Title: Serum metabolites of nude mice bearing MDA-MB-231 breast cancer xenografts treated with doxorubicin, 5-fluorouracil or both

Female BALB/c nude mice carried subcutaneous xenografts of MDA-MB-231, a human triple-negative breast cancer cell line. Mice were left untreated or given intraperitoneal doxorubicin, 5-fluorouracil or both, and their serum was compared with that of tumour-free mice. Doxorubicin is an anthracycline that intercalates DNA and poisons topoisomerase II. 5-Fluorouracil is a pyrimidine analogue that inhibits thymidylate synthase and is misincorporated into RNA and DNA.

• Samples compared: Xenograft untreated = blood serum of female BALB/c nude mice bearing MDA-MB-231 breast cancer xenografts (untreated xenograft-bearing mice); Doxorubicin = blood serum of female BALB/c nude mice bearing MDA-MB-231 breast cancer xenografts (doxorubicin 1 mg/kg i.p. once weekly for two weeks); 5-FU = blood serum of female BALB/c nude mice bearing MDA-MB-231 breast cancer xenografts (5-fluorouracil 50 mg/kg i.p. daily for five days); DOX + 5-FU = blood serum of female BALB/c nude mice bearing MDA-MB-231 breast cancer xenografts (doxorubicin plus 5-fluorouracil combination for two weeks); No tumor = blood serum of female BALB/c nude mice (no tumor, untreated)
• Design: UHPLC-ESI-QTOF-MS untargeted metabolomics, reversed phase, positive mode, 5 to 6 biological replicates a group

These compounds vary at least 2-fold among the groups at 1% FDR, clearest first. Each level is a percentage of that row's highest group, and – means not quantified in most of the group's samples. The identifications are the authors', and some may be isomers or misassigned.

{"compound": "Sphinganine", "Xenograft untreated": 35, "Doxorubicin": 53, "5-FU": 100, "DOX + 5-FU": 8, "No tumor": 29}
{"compound": "1-Methylguanine", "Xenograft untreated": 72, "Doxorubicin": 68, "5-FU": 85, "DOX + 5-FU": 23, "No tumor": 100}
{"compound": "Ornithine", "Xenograft untreated": 37, "Doxorubicin": 100, "5-FU": 53, "DOX + 5-FU": 45, "No tumor": 30}
{"compound": "Fucose", "Xenograft untreated": 74, "Doxorubicin": 59, "5-FU": 89, "DOX + 5-FU": 22, "No tumor": 100}
{"compound": "Adenosine", "Xenograft untreated": 35, "Doxorubicin": 40, "5-FU": 16, "DOX + 5-FU": 21, "No tumor": 100}
{"compound": "Xanthine", "Xenograft untreated": 100, "Doxorubicin": 58, "5-FU": 27, "DOX + 5-FU": 31, "No tumor": 66}
{"compound": "GMP", "Xenograft untreated": 100, "Doxorubicin": 63, "5-FU": 28, "DOX + 5-FU": 38, "No tumor": 92}
{"compound": "Inosine", "Xenograft untreated": 86, "Doxorubicin": 68, "5-FU": 66, "DOX + 5-FU": 29, "No tumor": 100}

Xanthine, GMP and inosine sit at or near their highest in untreated tumour-bearing or tumour-free mice and are lower in the treated groups, most clearly with 5-fluorouracil alone or combined. This may relate to the drugs' effects on nucleic acid synthesis. Sphinganine peaks with 5-fluorouracil alone, and ornithine peaks with doxorubicin.